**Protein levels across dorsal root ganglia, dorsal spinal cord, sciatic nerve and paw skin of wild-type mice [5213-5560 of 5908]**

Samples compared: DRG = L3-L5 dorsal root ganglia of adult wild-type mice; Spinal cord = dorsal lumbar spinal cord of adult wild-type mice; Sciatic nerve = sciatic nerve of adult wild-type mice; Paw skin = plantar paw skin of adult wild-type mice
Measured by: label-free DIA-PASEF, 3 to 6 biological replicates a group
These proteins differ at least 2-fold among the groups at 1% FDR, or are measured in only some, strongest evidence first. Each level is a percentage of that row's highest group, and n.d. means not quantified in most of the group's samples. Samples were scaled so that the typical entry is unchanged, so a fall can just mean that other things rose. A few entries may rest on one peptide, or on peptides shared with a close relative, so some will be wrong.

Gene	Description	DRG	Spinal cord	Sciatic nerve	Paw skin
Cd68	Macrosialin	35	n.d.	100	97
Ubxn4	UBX domain-containing protein 4	100	61	48	65
Snrpb	Small nuclear ribonucleoprotein-associated protein B	82	42	n.d.	100
Fam234b	Protein FAM234B	56	100	n.d.	52
Vnn1	Pantetheinase	48	n.d.	100	n.d.
Fuca1	Tissue alpha-L-fucosidase	90	46	76	100
Tmprss11c	Transmembrane protease serine 11C	35	100	n.d.	n.d.
Noc4l	Nucleolar complex protein 4 homolog	33	n.d.	n.d.	100
Eng	Endoglin	26	n.d.	43	100
Fbxo28	F-box only protein 28	39	n.d.	n.d.	100
Nipa1	Magnesium transporter NIPA1	100	65	40	n.d.
Megf8	Multiple epidermal growth factor-like domains protein 8	55	38	100	n.d.
Mien1	Migration and invasion enhancer 1	74	100	70	38
Rnpepl1	Aminopeptidase RNPEPL1	n.d.	n.d.	37	100
Timm23	Mitochondrial import inner membrane translocase subunit Tim23	77	85	48	100
Fam136a	Protein FAM136A	38	100	n.d.	n.d.
Dnajc18	DnaJ homolog subfamily C member 18	37	100	n.d.	n.d.
Gfra3	GDNF family receptor alpha-3	35	n.d.	100	n.d.
Atg13	Autophagy-related protein 13	46	58	100	64
Marchf6	E3 ubiquitin-protein ligase MARCHF6	100	46	n.d.	n.d.
Anp32e	Acidic leucine-rich nuclear phosphoprotein 32 family member E	67	41	62	100
Nt5c1a	Cytosolic 5'-nucleotidase 1A	100	58	46	n.d.
Sez6l2	Seizure 6-like protein 2	55	100	n.d.	n.d.
Rragb	Ras-related GTP-binding protein B	45	100	45	n.d.
Mfsd1	Lysosomal dipeptide transporter MFSD1	46	43	n.d.	100
Acot2	Acyl-coenzyme A thioesterase 2, mitochondrial	48	69	47	100
Fnbp4	Formin-binding protein 4	37	n.d.	n.d.	100
Micos10	MICOS complex subunit Mic10	43	100	n.d.	n.d.
Ctu1	Cytoplasmic tRNA 2-thiolation protein 1	63	81	37	100
Svip	Small VCP/p97-interacting protein	40	42	100	n.d.
Arl2bp	ADP-ribosylation factor-like protein 2-binding protein	46	40	n.d.	100
Rrp9	U3 small nucleolar RNA-interacting protein 2	56	n.d.	38	100
Mb21d2	Nucleotidyltransferase MB21D2	n.d.	43	n.d.	100
Mul1	Mitochondrial ubiquitin ligase activator of NFKB 1	100	45	n.d.	n.d.
Phf14	PHD finger protein 14	100	65	48	n.d.
Kct2	Keratinocyte-associated transmembrane protein 2	100	47	89	64
Nudt17	m7GpppN-mRNA hydrolase NUDT17	33	60	n.d.	100
Morc3	MORC family CW-type zinc finger protein 3	47	55	31	100
Ddx54	ATP-dependent RNA helicase DDX54	40	n.d.	n.d.	100
Arhgap22	Rho GTPase-activating protein 22	55	48	100	n.d.
Aldh3a1/Aldh3a2	Aldehyde dehydrogenase, dimeric NADP-preferring	n.d.	n.d.	42	100
Dnaaf10	Dynein axonemal assembly factor 10	56	37	n.d.	100
Cystm1	Cysteine-rich and transmembrane domain-containing protein 1	41	100	n.d.	n.d.
Wdr70	WD repeat-containing protein 70	82	44	n.d.	100
Alg10b	Dol-P-Glc:Glc(2)Man(9)GlcNAc(2)-PP-Dol alpha-1,2-glucosyltransferase	100	36	n.d.	64
Tmem79	Transmembrane protein 79	41	n.d.	n.d.	100
Upf2	Regulator of nonsense transcripts 2	48	100	n.d.	58
Gpatch8	G patch domain-containing protein 8	39	n.d.	n.d.	100
Spata2	Spermatogenesis-associated protein 2	50	100	n.d.	n.d.
Fam107b	Protein FAM107B	64	41	100	n.d.
Shpk	Sedoheptulokinase	64	54	100	49
Gas1	Growth arrest-specific protein 1	n.d.	n.d.	100	42
Hmgcr	3-hydroxy-3-methylglutaryl-coenzyme A reductase	100	43	n.d.	80
Neu1	Sialidase-1	100	43	53	n.d.
Sec11c	Signal peptidase complex catalytic subunit SEC11C	100	90	n.d.	51
Mrm2	rRNA methyltransferase 2, mitochondrial	45	100	n.d.	n.d.
Abhd17a	Alpha/beta hydrolase domain-containing protein 17A	45	100	n.d.	n.d.
Xkr6	XK-related protein 6	n.d.	40	100	n.d.
F8a1	40-kDa huntingtin-associated protein	96	100	82	43
Pfdn2	Prefoldin subunit 2	56	100	99	48
Marcks	Myristoylated alanine-rich C-kinase substrate	64	35	100	51
Fez1	Fasciculation and elongation protein zeta-1	47	100	79	n.d.
Rpl39	Large ribosomal subunit protein eL39	100	29	n.d.	70
Gdpd2	Glycerophosphoinositol inositolphosphodiesterase GDPD2	45	56	n.d.	100
Sike1	Suppressor of IKBKE 1	42	44	100	61
Vkorc1l1	Vitamin K epoxide reductase complex subunit 1-like protein 1	100	50	43	n.d.
R3hcc1l	Coiled-coil domain-containing protein R3HCC1L	n.d.	39	100	n.d.
Ciao1	Probable cytosolic iron-sulfur protein assembly protein CIAO1	100	85	43	n.d.
Gucy1a1	Guanylate cyclase soluble subunit alpha-1	78	100	82	50
Flywch1	FLYWCH-type zinc finger-containing protein 1	46	100	n.d.	n.d.
Slc49a4	Solute carrier family 49 member 4	100	56	34	36
Tmem258	Dolichyl-diphosphooligosaccharide--protein glycosyltransferase subunit TMEM258	49	66	100	n.d.
Unc119/Unc119b	Protein unc-119 homolog A	100	39	n.d.	n.d.
Ift81	Intraflagellar transport protein 81 homolog	49	100	n.d.	n.d.
Dnajc25	DnaJ homolog subfamily C member 25	42	n.d.	48	100
Tnk2	Activated CDC42 kinase 1	48	100	47	n.d.
Lzts2	Leucine zipper putative tumor suppressor 2	100	45	97	n.d.
Tango6	Transport and Golgi organization protein 6 homolog	45	n.d.	89	100
Parp10	Protein mono-ADP-ribosyltransferase PARP10	41	n.d.	94	100
Acy3	N-acyl-aromatic-L-amino acid amidohydrolase (carboxylate-forming)	51	100	87	n.d.
Fam210b	Protein FAM210B, mitochondrial	34	100	n.d.	95
Cybb	NADPH oxidase 2	75	n.d.	38	100
Sephs2	Selenide, water dikinase 2	40	53	49	100
Rfc4	Replication factor C subunit 4	69	n.d.	44	100
Nol11	Nucleolar protein 11	47	n.d.	n.d.	100
Focad	Focadhesin	64	66	50	100
Wac	WW domain-containing adapter protein with coiled-coil	51	42	n.d.	100
Ca1	Carbonic anhydrase 1	49	33	100	55
Cmss1	Protein CMSS1	36	n.d.	n.d.	100
Jarid2	Protein Jumonji	39	n.d.	100	38
Casp9	Caspase-9	100	48	89	51
Kdm3a/Kdm3b	Lysine-specific demethylase 3A	41	n.d.	n.d.	100
Gkap1	G kinase-anchoring protein 1	43	100	n.d.	n.d.
Lancl3	LanC-like protein 3	68	50	100	n.d.
Gskip	GSK3B-interacting protein	85	50	100	n.d.
Cacnb1	Voltage-dependent L-type calcium channel subunit beta-1	27	51	100	79
Arnt	Aryl hydrocarbon receptor nuclear translocator	39	n.d.	n.d.	100
Chpt1	Cholinephosphotransferase 1	50	67	100	n.d.
Smap	Small acidic protein	100	41	n.d.	55
Map1lc3b	Microtubule-associated protein 1 light chain 3 beta	46	100	44	n.d.
Ccdc137	Coiled-coil domain-containing protein 137	65	71	36	100
Cggbp1	CGG triplet repeat-binding protein 1	60	41	100	96
Klhl26	Kelch-like protein 26	50	100	n.d.	n.d.
Vkorc1	Vitamin K epoxide reductase complex subunit 1	100	39	37	n.d.
Ambp	Protein AMBP	42	n.d.	100	65
Cdkal1	Threonylcarbamoyladenosine tRNA methylthiotransferase	100	48	52	73
Jph1	Junctophilin-1	29	22	65	100
Cyp2d11/Cyp2d26	Cytochrome P450 2D11	45	53	100	n.d.
Zbtb7a	Zinc finger and BTB domain-containing protein 7A	39	n.d.	n.d.	100
Tmem223	Transmembrane protein 223	65	100	46	63
Atp5mj	ATP synthase F(0) complex subunit j, mitochondrial	n.d.	100	39	n.d.
Ythdc1	YTH domain-containing protein 1	59	47	n.d.	100
Tnip1	TNFAIP3-interacting protein 1	70	45	64	100
Plscr1	Phospholipid scramblase 1	95	48	100	n.d.
Mettl9	Protein-L-histidine N-pros-methyltransferase	56	47	52	100
Eif5a2	Eukaryotic translation initiation factor 5A-2	100	99	43	n.d.
Ces1f	Carboxylesterase 1F	n.d.	n.d.	42	100
Gas2	Growth arrest-specific protein 2	47	100	65	n.d.
Tcp11l1	T-complex protein 11-like protein 1	60	71	100	n.d.
Scarb1	Scavenger receptor class B member 1	36	n.d.	100	n.d.
Rsbn1	Lysine-specific demethylase 9	38	48	n.d.	100
Fig4	Polyphosphoinositide phosphatase	70	74	45	100
Slc41a3	Solute carrier family 41 member 3	68	45	72	100
Serpini1	Neuroserpin	100	50	41	66
Cd5l	CD5 antigen-like	n.d.	n.d.	100	31
Ufm1	Ubiquitin-fold modifier 1	100	55	59	47
Actn2	Alpha-actinin-2	n.d.	13	42	100
Ttc9	Tetratricopeptide repeat protein 9A	46	56	100	n.d.
Taf12	Transcription initiation factor TFIID subunit 12	100	48	n.d.	n.d.
Wdr43	WD repeat-containing protein 43	50	46	n.d.	100
Scn3b	Sodium channel regulatory subunit beta-3	49	100	n.d.	n.d.
Efna3	Ephrin-A3	n.d.	47	n.d.	100
Atp2a1/Atp2a2	Sarcoplasmic/endoplasmic reticulum calcium ATPase 1	22	24	86	100
Bcl2	Apoptosis regulator Bcl-2	100	44	n.d.	n.d.
Lrp2	Low-density lipoprotein receptor-related protein 2	41	100	n.d.	n.d.
Nat14	Probable N-acetyltransferase 14	49	100	n.d.	n.d.
Mttp	Microsomal triglyceride transfer protein large subunit	50	100	52	42
Tmbim6	Bax inhibitor 1	74	42	65	100
Ccdc190	Coiled-coil domain-containing protein 190	100	38	n.d.	n.d.
Rnasel	2-5A-dependent ribonuclease	41	n.d.	72	100
Spag7	Sperm-associated antigen 7	55	56	46	100
Gosr1	Golgi SNAP receptor complex member 1	100	56	n.d.	64
Lmbrd1	Lysosomal cobalamin transport escort protein LMBD1	87	100	48	n.d.
Elp6	Elongator complex protein 6	80	100	48	n.d.
Dcun1d2	DCN1-like protein 2	50	100	66	n.d.
Nfkbia	NF-kappa-B inhibitor alpha	46	n.d.	65	100
Ces2e	Pyrethroid hydrolase Ces2e	n.d.	n.d.	100	44
Ccdc86	Coiled-coil domain-containing protein 86	39	n.d.	n.d.	100
Npdc1	Neural proliferation differentiation and control protein 1	50	100	n.d.	n.d.
Rpusd2	Pseudouridylate synthase RPUSD2	41	n.d.	n.d.	100
Metap1d	Methionine aminopeptidase 1D, mitochondrial	48	65	n.d.	100
Bok	Bcl-2-related ovarian killer protein	47	n.d.	77	100
Ccnk	Cyclin-K	35	n.d.	40	100
Zfand2b	AN1-type zinc finger protein 2B	49	86	100	86
Jtb	Protein JTB	92	39	n.d.	100
Samd14	Sterile alpha motif domain-containing protein 14	46	100	74	n.d.
Bckdhb	2-oxoisovalerate dehydrogenase subunit beta, mitochondrial	75	100	49	98
Fam50a	Protein FAM50A	43	43	38	100
Lyrm7	Complex III assembly factor LYRM7	53	100	47	n.d.
Sfxn2	Sideroflexin-2	n.d.	n.d.	41	100
Bcl7c	B-cell CLL/lymphoma 7 protein family member C	39	n.d.	n.d.	100
Snx11	Sorting nexin-11	64	60	45	100
Stra6	Receptor for retinol uptake STRA6	100	n.d.	47	n.d.
Cherp	Calcium homeostasis endoplasmic reticulum protein	44	51	43	100
Plek	Pleckstrin	42	38	38	100
Phf8	Histone lysine demethylase PHF8	n.d.	n.d.	50	100
Mkln1	Muskelin	77	47	n.d.	100
Rhod	Rho-related GTP-binding protein RhoD	44	56	100	n.d.
Cept1	Choline/ethanolaminephosphotransferase 1	79	37	63	100
Adgrl2	Adhesion G protein-coupled receptor L2	47	67	n.d.	100
Slc66a2	Solute carrier family 66 member 2	100	n.d.	n.d.	41
Pxdn	Peroxidasin homolog	58	n.d.	100	44
Ap1s1	AP-1 complex subunit sigma-1A	45	47	44	100
Mtrf1	Peptide chain release factor 1, mitochondrial	100	44	n.d.	n.d.
Serinc3	Serine incorporator 3	48	48	100	n.d.
Ddx51	ATP-dependent RNA helicase DDX51	36	n.d.	n.d.	100
Rbfox2	RNA binding protein fox-1 homolog 2	97	48	73	100
Mcm3ap	Germinal-center associated nuclear protein	48	n.d.	n.d.	100
Podxl	Podocalyxin	100	95	93	48
Eapp	E2F-associated phosphoprotein	100	46	70	96
Bud31	Protein BUD31 homolog	65	42	n.d.	100
Ust	Uronyl 2-sulfotransferase	100	n.d.	44	n.d.
Bola1	BolA-like protein 1	60	100	76	49
Gtf2h1	General transcription factor IIH subunit 1	37	n.d.	n.d.	100
Ssbp2	Single-stranded DNA-binding protein 2	100	46	n.d.	n.d.
Chgb	Secretogranin-1	49	100	n.d.	n.d.
Ncoa2	Nuclear receptor coactivator 2	100	n.d.	49	71
Slc30a6	Zinc transporter 6	100	45	n.d.	52
Ints10	Integrator complex subunit 10	45	n.d.	n.d.	100
Smox	Spermine oxidase	n.d.	42	100	n.d.
Yipf6	Protein YIPF6	96	41	55	100
Mapk8	Mitogen-activated protein kinase 8	48	100	n.d.	49
Pomt2	Protein O-mannosyl-transferase 2	43	100	n.d.	n.d.
Bicd1/Bicd2	Protein bicaudal D homolog 1	100	81	52	n.d.
Rbm34	RNA-binding protein 34	48	n.d.	n.d.	100
Pcdh19	Protocadherin-19	40	100	60	n.d.
Brd7	Bromodomain-containing protein 7	43	n.d.	54	100
Kdelr1/Kdelr2	ER lumen protein-retaining receptor 1	n.d.	100	n.d.	36
Sh3bgr	SH3 domain-binding glutamic acid-rich protein	25	n.d.	100	99
Ncbp2	Nuclear cap-binding protein subunit 2	43	37	50	100
Bmpr1a	Bone morphogenetic protein receptor type-1A	54	54	100	49
A1bg	Alpha-1B-glycoprotein	23	n.d.	100	12
Osbpl6	Oxysterol-binding protein-related protein 6	66	100	57	n.d.
Ror2	Tyrosine-protein kinase transmembrane receptor ROR2	100	49	n.d.	n.d.
Lbh	Protein LBH	100	38	n.d.	n.d.
Nrp1	Neuropilin-1	85	69	100	47
Gng3	Guanine nucleotide-binding protein G(I)/G(S)/G(O) subunit gamma-3	100	39	57	n.d.
Alox5	Polyunsaturated fatty acid 5-lipoxygenase	n.d.	n.d.	47	100
Tspan13	Tetraspanin-13	100	48	n.d.	n.d.
Strip2	Striatin-interacting proteins 2	44	100	n.d.	n.d.
Ddx24	ATP-dependent RNA helicase DDX24	48	78	n.d.	100
Cmya5	Cardiomyopathy-associated protein 5	n.d.	27	100	n.d.
Cyp2d26	Cytochrome P450 2D26	93	88	100	48
Pde8a	High affinity cAMP-specific and IBMX-insensitive 3',5'-cyclic phosphodiesterase 8A	n.d.	100	47	n.d.
Xaf1	XIAP-associated factor 1	59	46	100	n.d.
Prune2	Protein prune homolog 2	100	69	64	n.d.
Tmcc2	Transmembrane and coiled-coil domains protein 2	49	100	n.d.	n.d.
Cmtm5	CKLF-like MARVEL transmembrane domain-containing protein 5	58	63	100	n.d.
Mon1b	Vacuolar fusion protein MON1 homolog B	46	100	60	63
Rgs12	Regulator of G-protein signaling 12	n.d.	44	n.d.	100
Nab1	NGFI-A-binding protein 1	42	n.d.	69	100
Pdk4	[Pyruvate dehydrogenase (acetyl-transferring)] kinase isozyme 4, mitochondrial	30	n.d.	100	n.d.
Tnc	Tenascin	n.d.	42	62	100
Dusp28	Dual specificity phosphatase 28	n.d.	100	45	n.d.
Taco1	Translational activator of cytochrome c oxidase 1	81	72	48	100
Arf1/Arf3	ADP-ribosylation factor 1	57	22	100	n.d.
Mmd2	Monocyte to macrophage differentiation factor 2	100	49	n.d.	n.d.
Pcbp4	Poly(rC)-binding protein 4	100	60	64	n.d.
Dcun1d4	DCN1-like protein 4	50	100	n.d.	n.d.
Stmn3	Stathmin-3	100	93	63	n.d.
Bpgm	Bisphosphoglycerate mutase	48	69	100	36
Gid8	Glucose-induced degradation protein 8 homolog	53	53	40	100
Ric8b	Chaperone Ric-8B	60	100	50	n.d.
Cox7b	Cytochrome c oxidase subunit 7B, mitochondrial	45	100	n.d.	n.d.
Ppil4	Peptidyl-prolyl cis-trans isomerase-like 4	53	43	n.d.	100
Wdfy1	WD repeat and FYVE domain-containing protein 1	58	100	n.d.	n.d.
Znf740	Zinc finger protein 740	n.d.	42	n.d.	100
Akap1	A-kinase anchor protein 1, mitochondrial	63	41	100	59
Cma1	Chymase	49	n.d.	100	82
Aph1a	Gamma-secretase subunit APH-1A	55	37	n.d.	100
Ksr2	Kinase suppressor of Ras 2	100	37	n.d.	n.d.
Mapk8ip1	C-Jun-amino-terminal kinase-interacting protein 1	50	81	100	n.d.
Gapdh	Glyceraldehyde-3-phosphate dehydrogenase	49	100	77	85
Trappc6b	Trafficking protein particle complex subunit 6B	62	100	64	n.d.
Cldn1	Claudin-1	54	n.d.	44	100
Cdk4	Cyclin-dependent kinase 4	49	n.d.	n.d.	100
Proser2	Proline and serine-rich protein 2	n.d.	n.d.	34	100
Ly6e	Lymphocyte antigen 6E	49	100	n.d.	n.d.
Otub2	Ubiquitin thioesterase OTUB2	n.d.	40	n.d.	100
Habp4	Intracellular hyaluronan-binding protein 4	100	61	n.d.	n.d.
Esf1	ESF1 homolog	43	n.d.	n.d.	100
Psme3ip1	PSME3-interacting protein	63	44	100	n.d.
Pck1	Phosphoenolpyruvate carboxykinase, cytosolic [GTP]	n.d.	n.d.	100	41
Alms1	Centrosome-associated protein ALMS1	n.d.	33	100	n.d.
Ptp4a2	Protein tyrosine phosphatase type IVA 2	45	n.d.	n.d.	100
Sfn/Ywhab/Ywhae/…	14-3-3 protein sigma	48	n.d.	78	100
Nsd3	Histone-lysine N-methyltransferase NSD3	53	42	n.d.	100
Clcn2	Chloride channel protein 2	59	66	100	n.d.
Gdpd5	Glycerophosphodiester phosphodiesterase domain-containing protein 5	45	87	100	n.d.
Mrm3	rRNA methyltransferase 3, mitochondrial	38	85	n.d.	100
Nob1	RNA-binding protein NOB1	39	n.d.	n.d.	100
Slc35f2	Solute carrier family 35 member F2	49	41	n.d.	100
Rufy2	RUN and FYVE domain-containing protein 2	87	64	100	n.d.
Tuba1a	Tubulin alpha-1A chain	57	67	100	n.d.
Myom3	Myomesin-3	n.d.	n.d.	20	100
Trip4	Activating signal cointegrator 1	68	48	65	100
Hsd11b1	11-beta-hydroxysteroid dehydrogenase 1	n.d.	100	41	n.d.
Nfyc	Nuclear transcription factor Y subunit gamma	46	44	70	100
Slc39a7	Zinc transporter SLC39A7	100	58	43	90
Cox7a1	Cytochrome c oxidase subunit 7A1, mitochondrial	30	82	100	32
Atg101	Autophagy-related protein 101	47	100	n.d.	n.d.
Grid2	Glutamate receptor ionotropic, delta-2	58	100	n.d.	n.d.
Rraga/Rragb	Ras-related GTP-binding protein A	100	73	63	n.d.
Col11a1	Collagen alpha-1(XI) chain	100	n.d.	49	55
Accs	1-aminocyclopropane-1-carboxylate synthase-like protein 1	45	n.d.	100	n.d.
Cdkn2c	Cyclin-dependent kinase 4 inhibitor C	47	n.d.	86	100
Zc3h13	Zinc finger CCCH domain-containing protein 13	41	n.d.	n.d.	100
Ints5	Integrator complex subunit 5	46	n.d.	n.d.	100
Isoc2a	Isochorismatase domain-containing protein 2A	56	100	99	n.d.
Wbp4	WW domain-binding protein 4	84	43	n.d.	100
Oscp1	Protein OSCP1	73	100	67	n.d.
Clstn1	Calsyntenin-1	60	69	100	n.d.
Nopchap1	NOP protein chaperone 1	100	53	48	n.d.
Atf7	Cyclic AMP-dependent transcription factor ATF-7	42	n.d.	58	100
Tmem222	Transmembrane protein 222	85	100	75	45
C9	Complement component C9	32	n.d.	100	55
Ube2e2/Ube2e3	Ubiquitin-conjugating enzyme E2 E2	100	n.d.	50	66
Kdm5b	Lysine-specific demethylase 5B	42	n.d.	n.d.	100
Bloc1s3	Biogenesis of lysosome-related organelles complex 1 subunit 3	55	42	68	100
Agmo	Alkylglycerol monooxygenase	64	100	46	n.d.
Zmiz1	Zinc finger MIZ domain-containing protein 1	100	50	n.d.	n.d.
Arhgap26	Rho GTPase-activating protein 26	66	69	100	n.d.
Mrps12	Small ribosomal subunit protein uS12m	91	100	n.d.	49
Polr3c	DNA-directed RNA polymerase III subunit RPC3	44	59	n.d.	100
Igk-V19-17		54	n.d.	100	46
Cd59a	CD59A glycoprotein	46	46	100	n.d.
Tceal3/Tceal5	Transcription elongation factor A protein-like 3	100	52	n.d.	n.d.
Fbxl8	F-box/LRR-repeat protein 8	45	n.d.	100	88
Rsrc2	Arginine/serine-rich coiled-coil protein 2	47	66	80	100
Rdh10	Retinol dehydrogenase 10	47	n.d.	n.d.	100
Tfe3	Transcription factor E3	42	47	58	100
Trir	Telomerase RNA component interacting RNase	43	66	n.d.	100
Ighmbp2	DNA-binding protein SMUBP-2	100	64	48	n.d.
Sf3b5	Splicing factor 3B subunit 5	100	52	44	61
Lyrm4	LYR motif-containing protein 4	78	100	48	n.d.
Dnajc28	DnaJ homolog subfamily C member 28	45	100	n.d.	n.d.
H3-3a/H3-5/H3c1/…	Histone H3.3	64	n.d.	52	100
Vps37b	Vacuolar protein sorting-associated protein 37B	47	71	100	n.d.
Mospd1	Motile sperm domain-containing protein 1	65	67	40	100
Polr1a	DNA-directed RNA polymerase I subunit RPA1	38	n.d.	n.d.	100
Coq8a	Atypical kinase COQ8A, mitochondrial	58	54	100	41
Mtmr7	Phosphatidylinositol-3-phosphate phosphatase MTMR7	100	65	68	n.d.
Aig1	Androgen-induced gene 1 protein	100	44	n.d.	n.d.
Sgms1	Phosphatidylcholine:ceramide cholinephosphotransferase 1	42	n.d.	n.d.	100
Nudcd3	NudC domain-containing protein 3	90	100	66	n.d.
Mrpl22	Large ribosomal subunit protein uL22m	60	50	51	100
Dynlt3	Dynein light chain Tctex-type 3	100	54	57	n.d.
Dbr1	Lariat debranching enzyme	39	n.d.	n.d.	100
Macrod1	ADP-ribose glycohydrolase MACROD1	100	68	60	48
Mtco1	Cytochrome c oxidase subunit 1	55	100	n.d.	n.d.
Slu7	Pre-mRNA-splicing factor SLU7	43	n.d.	n.d.	100
Fbll1	RNA 2'-O-methyltransferase FBLL1	52	100	n.d.	77
Egr2	E3 SUMO-protein ligase EGR2	45	n.d.	100	n.d.
Crtc2	CREB-regulated transcription coactivator 2	46	n.d.	100	52
Leprot	Leptin receptor gene-related protein	100	41	84	78
Slc38a7	Sodium-coupled neutral amino acid transporter 7	100	47	n.d.	87
Hspb2	Heat shock protein beta-2	n.d.	n.d.	23	100
Atp6v1g1	V-type proton ATPase subunit G 1	96	95	100	46
Klhl42	Kelch-like protein 42	100	n.d.	46	n.d.
Mbnl1	Muscleblind-like protein 1	100	46	63	46
Mbd1	Methyl-CpG-binding domain protein 1	47	n.d.	n.d.	100
Eif1b	Eukaryotic translation initiation factor 1b	45	100	n.d.	n.d.
Diras1	GTP-binding protein Di-Ras1	64	100	71	n.d.
Sec61a2	Protein transport protein Sec61 subunit alpha isoform 2	100	63	n.d.	n.d.
Sting1	Stimulator of interferon genes protein	100	n.d.	n.d.	43
Npnt	Nephronectin	49	n.d.	100	n.d.
Slc31a1	High affinity copper uptake protein 1	43	57	n.d.	100
Wipf1	WAS/WASL-interacting protein family member 1	75	46	100	n.d.
Efs	Embryonal Fyn-associated substrate	n.d.	n.d.	50	100
Cdadc1	Cytidine and dCMP deaminase domain-containing protein 1	100	50	n.d.	n.d.
Mrps17	Small ribosomal subunit protein uS17m	53	100	38	40
Anapc10	Anaphase-promoting complex subunit 10	75	49	n.d.	100
Mt3	Metallothionein-3	95	40	100	n.d.
Megf10	Multiple epidermal growth factor-like domains protein 10	50	100	n.d.	n.d.
Agpat1	1-acyl-sn-glycerol-3-phosphate acyltransferase alpha	100	64	87	n.d.
Brsk2	Serine/threonine-protein kinase BRSK2	68	100	70	n.d.
Clock	Circadian locomoter output cycles protein kaput	n.d.	46	n.d.	100
Ptrhd1	Putative peptidyl-tRNA hydrolase PTRHD1	44	100	56	n.d.